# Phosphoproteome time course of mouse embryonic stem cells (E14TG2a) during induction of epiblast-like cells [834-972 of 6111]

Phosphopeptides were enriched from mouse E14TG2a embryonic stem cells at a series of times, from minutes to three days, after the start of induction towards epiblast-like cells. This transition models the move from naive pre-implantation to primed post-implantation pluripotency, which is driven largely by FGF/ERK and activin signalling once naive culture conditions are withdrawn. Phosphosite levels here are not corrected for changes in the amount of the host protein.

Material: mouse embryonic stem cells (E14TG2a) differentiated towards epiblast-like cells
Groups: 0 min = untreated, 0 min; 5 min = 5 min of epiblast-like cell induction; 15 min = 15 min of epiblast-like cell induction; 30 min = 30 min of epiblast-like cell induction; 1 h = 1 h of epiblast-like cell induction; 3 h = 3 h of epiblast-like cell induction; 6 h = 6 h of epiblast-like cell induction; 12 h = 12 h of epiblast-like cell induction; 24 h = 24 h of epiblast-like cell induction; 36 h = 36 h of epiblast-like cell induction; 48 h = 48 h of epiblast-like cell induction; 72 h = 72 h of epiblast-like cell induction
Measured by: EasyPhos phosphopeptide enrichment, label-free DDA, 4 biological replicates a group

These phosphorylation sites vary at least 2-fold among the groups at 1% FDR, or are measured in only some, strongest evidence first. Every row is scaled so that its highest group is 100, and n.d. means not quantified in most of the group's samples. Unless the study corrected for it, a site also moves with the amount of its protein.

gene_name,site,protein_id,protein,0 min,5 min,15 min,30 min,1 h,3 h,6 h,12 h,24 h,36 h,48 h,72 h
Gjb3,S263,P28231,Gap junction beta-3 protein,100,49,40,41,29,15,25,63,11,n.d.,n.d.,n.d.
Znf608,S781,Q56A10,Zinc finger protein 608,n.d.,n.d.,n.d.,n.d.,n.d.,n.d.,n.d.,n.d.,6,18,51,100
Prune1,S415,Q8BIW1,Exopolyphosphatase PRUNE1,n.d.,n.d.,13,11,19,36,41,49,42,100,98,36
Rif1,S405,Q6PR54,Telomere-associated protein RIF1,34,36,41,10,25,38,71,56,91,100,42,35
Abcc4,T642,E9Q236,ATP-binding cassette sub-family C member 4,10,15,17,27,54,85,99,100,83,41,76,74
Tns3,S1149,Q5SSZ5,Tensin-3,32,49,62,61,71,49,54,64,100,81,36,17
Ranbp2,S2088,Q9ERU9,E3 SUMO-protein ligase RanBP2,3,52,25,100,58,55,11,38,20,20,19,22
Mcc,S294,G3UW40,Mutated in colorectal cancers,100,91,61,57,82,52,67,48,74,30,17,12
Sipa1l1,T1552,Q8C0T5,Signal-induced proliferation-associated 1-like protein 1,38,100,86,66,77,43,34,32,39,31,20,19
Nhsl1,S1375,Q8CAF4,NHS-like protein 1,50,100,80,65,100,88,62,60,17,11,13,n.d.
Traf7,S10,Q922B6,E3 ubiquitin-protein ligase TRAF7,26,67,80,98,100,35,16,23,25,36,33,20
Larp1,S494,Q6ZQ58,La-related protein 1,20,30,44,48,51,61,55,68,62,78,100,95
Ptpn21,T578,Q62136,Tyrosine-protein phosphatase non-receptor type 21,30,17,10,10,n.d.,9,15,17,16,16,22,100
Bcar1,S432,Q61140,Breast cancer anti-estrogen resistance protein 1,9,9,n.d.,15,24,19,28,81,62,100,85,91
Rtn4,S223,Q99P72,Reticulon-4,9,40,81,100,89,60,28,19,25,40,31,34
Exoc4,S32,O35382,Exocyst complex component 4,n.d.,95,100,64,62,23,n.d.,n.d.,n.d.,13,12,23
Prrt3,S799,Q6PE13,Proline-rich transmembrane protein 3,55,65,75,100,88,52,41,23,14,11,n.d.,n.d.
Stat3,S727,P42227,Signal transducer and activator of transcription 3,44,100,94,36,18,n.d.,16,7,9,6,n.d.,n.d.
F11r,S288,O88792,Junctional adhesion molecule A,36,40,30,52,44,27,n.d.,n.d.,6,47,58,100
Zc3hc1,S68,Q80YV2,Zinc finger C3HC-type protein 1,25,42,44,73,97,100,70,53,49,47,44,47
Pcm1,S384,Q9R0L6,Pericentriolar material 1 protein,18,100,76,100,61,39,19,16,12,47,36,29
Nek1,S964,P51954,Serine/threonine-protein kinase Nek1,22,94,100,79,31,13,n.d.,n.d.,n.d.,20,15,15
Taf1,S1695,D3YZK4,Transcription initiation factor TFIID subunit 1,20,100,84,15,16,17,4,n.d.,9,19,35,56
Ranbp2,S1101,Q9ERU9,E3 SUMO-protein ligase RanBP2,67,25,14,31,43,48,56,100,76,61,82,54
Tns3,S860,Q5SSZ5,Tensin-3,36,38,36,23,42,36,31,63,100,98,30,14
Tnrc18,S1053,Q80WC3,Trinucleotide repeat-containing gene 18 protein,100,94,71,77,73,78,75,67,46,36,27,18
Syn1,S67,O88935,Synapsin-1,n.d.,80,100,80,66,n.d.,n.d.,n.d.,11,12,n.d.,n.d.
Ivns1abp,S322,Q920Q8,Influenza virus NS1A-binding protein homolog,8,9,6,14,39,62,72,69,100,55,60,96
Rragc,S21,Q99K70,Ras-related GTP-binding protein C,7,n.d.,n.d.,14,38,43,60,91,86,100,56,n.d.
Rims3,S294,Q80U57,Regulating synaptic membrane exocytosis protein 3,36,14,n.d.,n.d.,n.d.,23,24,35,33,33,50,100
Esyt1,S951,Q3U7R1,Extended synaptotagmin-1,100,69,53,54,44,44,50,35,43,24,n.d.,13
Utf1,S48,Q6J1H4,Undifferentiated embryonic cell transcription factor 1,24,25,22,38,27,18,24,52,94,97,100,92
Arhgap39,S242 and/or S244,P59281,Rho GTPase-activating protein 39,63,83,100,55,50,33,11,n.d.,19,34,26,23
Ppfia1,S667,B2RXW8,Ppfia1 protein,30,7,5,30,40,24,52,100,46,31,n.d.,10
Epb4.1l1,S666,A2AUK5,Band 4.1-like protein 1,69,94,86,99,100,77,55,46,30,17,n.d.,n.d.
H1-2,S2,P15864,Histone H1.2,100,76,72,50,50,56,56,40,23,22,42,52
Ctnnd1,S11,P30999,Catenin delta-1,69,32,41,9,7,12,44,100,82,74,56,70
Isyna1,S524,Q9JHU9,Inositol-3-phosphate synthase 1,27,42,38,57,44,28,19,21,53,84,93,100
Tasor2,S698,Q5DTT3,Protein TASOR 2,10,11,n.d.,9,4,n.d.,n.d.,12,29,63,100,64
Tbc1d22b,S116,Q80VE5,"TBC1 domain family, member 22B",52,100,78,33,20,7,n.d.,8,n.d.,14,14,23
Tpx2,S121,A2APB8,Targeting protein for Xklp2,35,45,49,13,42,68,100,67,87,95,66,76
Mid1ip1,T67 and/or S71,Q9CQ20,Mid1-interacting protein 1,n.d.,17,22,44,32,8,5,15,36,100,64,31
Srrm2,S2224,Q8BTI8,Serine/arginine repetitive matrix protein 2,47,100,87,45,27,28,23,17,24,27,32,37
Chmp2b,S187,Q8BJF9,Charged multivesicular body protein 2b,n.d.,17,11,29,48,81,86,63,95,100,67,46
Zfand3,S124,Q497H0,AN1-type zinc finger protein 3,n.d.,16,18,27,32,48,57,90,80,100,61,74
Nhsl1,T1379,Q8CAF4,NHS-like protein 1,87,100,100,55,55,32,20,7,9,9,n.d.,n.d.
Bag3,S201,Q9JLV1,BAG family molecular chaperone regulator 3,51,43,45,40,52,60,100,53,57,34,20,15
Abi2,S221,P62484,Abl interactor 2,41,29,23,21,30,34,44,70,100,87,80,49
Rexo1,S514,Q7TT28,RNA exonuclease 1 homolog,22,39,59,100,51,22,8,10,10,19,33,14
Lsr,S473,Q99KG5,Lipolysis-stimulated lipoprotein receptor,14,14,14,15,n.d.,21,30,24,29,76,100,62
Elf4,S640,Q9Z2U4,ETS-related transcription factor Elf-4,16,59,100,68,67,28,25,12,n.d.,n.d.,n.d.,n.d.
R3hdm1,S142,E9Q9Q2,R3H domain-containing protein 2,100,54,81,n.d.,39,n.d.,n.d.,12,13,52,57,42
Cct2,S260,P80314,T-complex protein 1 subunit beta,14,47,100,55,24,n.d.,5,7,8,19,16,9
Sipa1l2,S1478,Q80TE4,Signal-induced proliferation-associated 1-like protein 2,24,100,98,75,51,55,34,29,32,23,15,19
Tpr,S2129,F6ZDS4,Nucleoprotein TPR,14,46,93,100,49,17,11,7,n.d.,12,9,16
Kif20b,S1612,Q80WE4,Kinesin-like protein KIF20B,30,25,24,20,24,29,47,47,66,100,60,46
Phip,S677,Q8VDD9,PH-interacting protein,16,n.d.,100,67,54,n.d.,14,8,n.d.,n.d.,13,16
Ablim1,S479,Q8K4G5,Actin-binding LIM protein 1,90,99,91,79,80,100,98,59,42,21,23,46
Smtnl2,T235,Q8CI12,Smoothelin-like protein 2,67,43,39,75,94,100,37,25,26,9,n.d.,6
Pkp2,S132,Q9CQ73,Plakophilin-2,11,8,n.d.,9,7,10,26,56,61,100,42,36
Slc9a1,S707,Q61165,Sodium/hydrogen exchanger 1,50,100,71,92,81,49,29,19,21,24,18,n.d.
Ncbp1,T21,Q3UYV9,Nuclear cap-binding protein subunit 1,19,5,100,100,79,30,15,7,6,21,n.d.,13
Rif1,T394,Q6PR54,Telomere-associated protein RIF1,67,87,97,19,35,46,90,64,100,96,68,49
Znf608,S1452,Q56A10,Zinc finger protein 608,n.d.,3,n.d.,n.d.,n.d.,n.d.,n.d.,n.d.,7,28,41,100
Arid3a,T132,Q62431,AT-rich interactive domain-containing protein 3A,27,83,100,47,29,56,38,48,21,13,12,27
Kiaa1328,S558,Q6NZK5,Protein hinderin,100,66,65,64,70,48,63,15,39,n.d.,6,n.d.
Hnrnpf,S104,Q9Z2X1,Heterogeneous nuclear ribonucleoprotein F,11,47,54,55,90,100,57,40,18,23,30,35
Tmem63b,S114,Q3TWI9,Mechanosensitive cation channel TMEM63B,47,100,90,78,46,29,15,19,23,44,36,91
Nherf1,S285,P70441,Na(+)/H(+) exchange regulatory cofactor NHE-RF1,46,46,44,58,53,42,8,27,36,81,76,100
Dennd4c,S1274,A6H8H2,DENN domain-containing protein 4C,100,80,61,27,20,13,14,15,12,21,21,23
Tpx2,S125,A2APB8,Targeting protein for Xklp2,35,45,49,13,42,68,100,67,88,95,66,76
Chd8,S2040,Q09XV5,Chromodomain-helicase-DNA-binding protein 8,n.d.,86,90,100,47,18,13,7,7,39,16,15
Fam8a1,S31,Q3URQ4,"Family with sequence similarity 8, member A1",18,62,99,100,83,57,12,18,n.d.,n.d.,16,10
Adam17,S788,Q9Z0F8,Disintegrin and metalloproteinase domain-containing protein 17,8,100,86,76,54,18,n.d.,n.d.,n.d.,9,n.d.,n.d.
Bag3,S404,Q9JLV1,BAG family molecular chaperone regulator 3,100,76,81,66,74,74,98,63,68,39,34,21
Bin1,S324,O08539,Myc box-dependent-interacting protein 1,28,24,21,29,n.d.,20,27,29,100,93,67,64
Shroom2,S1165,A2ALU4,Protein Shroom2,41,36,32,25,29,37,51,58,50,62,86,100
Ppm1g,S524,Q61074,Protein phosphatase 1G,36,52,71,100,77,18,n.d.,n.d.,n.d.,15,19,25
Fkbp15,S1091,Q6P9Q6,FK506-binding protein 15,100,95,72,60,48,39,53,81,49,32,16,18
Fmn2,S493,Q9JL04,Formin-2,100,84,59,68,60,53,51,67,52,22,11,27
Ncl,T121,P09405,Nucleolin,58,54,66,7,49,66,81,47,66,100,64,77
Arhgap17,T734,Q3UIA2,Rho GTPase-activating protein 17,59,100,75,65,49,42,27,16,16,10,16,11
Tp53bp2,S479,Q8CG79,Apoptosis-stimulating of p53 protein 2,61,13,13,22,19,32,53,87,78,100,75,90
Cdca7l,S136,Q922M5,Cell division cycle-associated 7-like protein,15,14,14,n.d.,17,20,24,23,51,100,51,84
Mettl16,T459,Q9CQG2,RNA N(6)-adenosine-methyltransferase METTL16,n.d.,n.d.,4,6,9,17,16,18,13,5,33,100
Ajuba,S239,Q91XC0,LIM domain-containing protein ajuba,16,20,30,74,52,28,51,59,78,100,69,78
Rps6ka3,S715,P18654,Ribosomal protein S6 kinase alpha-3,46,98,100,95,98,48,39,23,27,45,37,40
Brca1,S502,P48754,Breast cancer type 1 susceptibility protein homolog,26,100,69,71,39,16,14,13,17,n.d.,19,17
Jph1,S448 and/or S452,Q9ET80,Junctophilin-1,20,12,17,10,14,18,20,18,47,62,52,100
Cdc6,S72,O89033,Cell division control protein 6 homolog,55,31,21,29,24,29,34,65,71,100,37,13
Rasal2,S985,E9PW37,RAS protein activator like 2,n.d.,21,19,21,22,25,66,100,85,100,86,94
Hps1,S282,O08983,BLOC-3 complex member HPS1,n.d.,97,100,72,39,22,n.d.,n.d.,n.d.,29,14,13
Prrc2b,S555,Q7TPM1,Protein PRRC2B,55,73,76,96,100,94,85,66,40,36,38,25
Cdca7l,S135,Q922M5,Cell division cycle-associated 7-like protein,15,14,14,n.d.,17,20,24,23,51,100,51,84
Slc39a10,S593,Q6P5F6,Zinc transporter ZIP10,25,17,26,25,37,24,25,42,58,54,100,96
Nanog,S46,Q80Z64-2,Homeobox protein NANOG,24,100,20,30,57,46,35,81,17,n.d.,5,9
Sipa1l2,S1472,Q80TE4,Signal-induced proliferation-associated 1-like protein 2,18,100,97,76,43,40,26,18,24,21,16,22
Fchsd2,S644,Q3USJ8,F-BAR and double SH3 domains protein 2,29,83,100,60,69,39,20,13,23,29,27,37
Mtf2,S513,Q02395,Metal-response element-binding transcription factor 2,70,100,64,30,14,7,n.d.,9,6,9,10,n.d.
Cgnl1,S257,Q6AW69,Cingulin-like protein 1,21,9,12,15,25,12,n.d.,18,55,67,100,66
Tbc1d15,S205,Q9CXF4,TBC1 domain family member 15,55,16,14,7,12,37,78,100,91,60,69,64
Sipa1l1,S1418,Q8C0T5,Signal-induced proliferation-associated 1-like protein 1,n.d.,17,17,29,41,63,84,73,87,42,57,100
Rsf1,S396,E9Q4Y2,,17,100,75,92,97,44,21,16,15,24,21,14
Niban1,S591,Q3UW53,Protein Niban 1,n.d.,10,11,15,22,36,61,100,57,31,20,29
Nhsl3,S667,A2A7S8,NHS-like protein 3,66,58,77,82,87,100,96,66,35,21,24,29
Arhgef18,S1381,Q6P9R4,Rho guanine nucleotide exchange factor 18,15,66,86,100,71,23,13,n.d.,n.d.,6,n.d.,n.d.
Tanc1,S60,Q0VGY8,Protein TANC1,39,69,38,6,13,21,74,100,72,54,39,15
Akap1,S101,O08715,"A-kinase anchor protein 1, mitochondrial",42,96,100,98,74,45,33,25,26,30,23,20
Rab11fip1,S357,Q9D620,Rab11 family-interacting protein 1,n.d.,86,75,100,62,24,n.d.,n.d.,12,20,n.d.,24
Ajuba,S246,Q91XC0,LIM domain-containing protein ajuba,8,24,40,99,44,35,44,39,62,100,46,48
Ptov1,S11,Q91VU8,Prostate tumor-overexpressed gene 1 protein homolog,n.d.,14,19,n.d.,n.d.,14,n.d.,23,42,100,68,32
Arhgef26,S390,D3YYY8,Rho guanine nucleotide exchange factor 26,79,69,64,80,76,63,89,100,61,37,21,23
Nes,S565,Q6P5H2,Nestin,13,16,18,15,14,12,17,25,34,26,29,100
Basp1,S92,Q91XV3,Brain acid soluble protein 1,40,27,27,40,34,18,33,52,72,77,90,100
Lima1,S225,Q9ERG0,LIM domain and actin-binding protein 1,55,100,86,58,54,64,51,52,39,29,21,16
Kars1,S588,Q99MN1,Lysine--tRNA ligase,8,n.d.,7,n.d.,26,n.d.,n.d.,56,63,63,100,88
Aff1,S382,O88573,AF4/FMR2 family member 1,77,79,100,76,49,56,62,52,29,30,26,22
Dennd2b,S83,Q924W7,DENN domain-containing protein 2B,n.d.,35,9,14,40,90,100,60,59,55,35,30
Kank3,S166 and/or S167,Q9Z1P7,KN motif and ankyrin repeat domain-containing protein 3,66,64,89,70,61,75,100,84,63,12,15,15
Pkn2,S619,Q8BWW9,Serine/threonine-protein kinase N2,n.d.,49,43,100,75,78,36,35,41,18,22,36
Nhsl3,S671,A2A7S8,NHS-like protein 3,70,58,77,82,87,100,96,66,35,21,24,29
Arhgef11,T669,E9Q0A3,Rho guanine nucleotide exchange factor 11,23,31,19,41,61,97,97,90,100,81,79,77
Lsr,S436,Q99KG5,Lipolysis-stimulated lipoprotein receptor,20,31,29,33,25,25,23,20,26,89,100,88
Lire1,S19,P11260,LINE-1 retrotransposable element ORF1 protein,15,24,24,29,39,68,100,91,42,82,19,5
Ptpn13,S901,Q64512,Tyrosine-protein phosphatase non-receptor type 13,6,n.d.,n.d.,9,8,n.d.,7,10,30,71,100,100
Nhsl3,S909,A2A7S8,NHS-like protein 3,78,80,82,100,73,67,61,40,28,25,30,24
Tmem63b,S111,Q3TWI9,Mechanosensitive cation channel TMEM63B,38,100,90,82,59,29,17,11,17,52,40,90
Stat4,S722,P42228,Signal transducer and activator of transcription,n.d.,82,96,100,70,n.d.,13,20,22,31,n.d.,n.d.
Zranb3,S578,Q6NZP1,DNA annealing helicase and endonuclease ZRANB3,n.d.,100,89,89,46,8,n.d.,n.d.,n.d.,n.d.,n.d.,n.d.
Lmnb1,S17,P14733,Lamin-B1,9,18,64,49,98,100,81,48,82,90,51,84
Mybl2,S238 and/or S239,P48972,Myb-related protein B,79,86,55,80,81,86,76,100,47,33,36,23
Tnk1,S498,Q99ML2,Non-receptor tyrosine-protein kinase TNK1,31,23,21,16,16,13,15,18,26,26,65,100
Ranbp2,S954,Q9ERU9,E3 SUMO-protein ligase RanBP2,81,98,100,55,58,48,58,57,73,77,17,9
Ap3b2,S272,Q9JME5,AP-3 complex subunit beta-2,92,100,73,70,89,72,63,36,15,31,39,42
Slc2a3,S482,P32037,"Solute carrier family 2, facilitated glucose transporter member 3",65,62,64,65,100,96,58,32,14,n.d.,n.d.,n.d.
Foxo3,S7,Q9WVH4,Forkhead box protein O3,68,96,100,88,91,64,36,38,36,21,31,65
Tns3,S871,Q5SSZ5,Tensin-3,100,60,28,21,39,29,28,82,90,63,21,9
Jarid2,T209,Q62315,Protein Jumonji,11,14,20,20,17,24,44,100,65,65,27,10
Tns3,S1144,Q5SSZ5,Tensin-3,25,42,57,37,52,41,61,61,100,74,31,19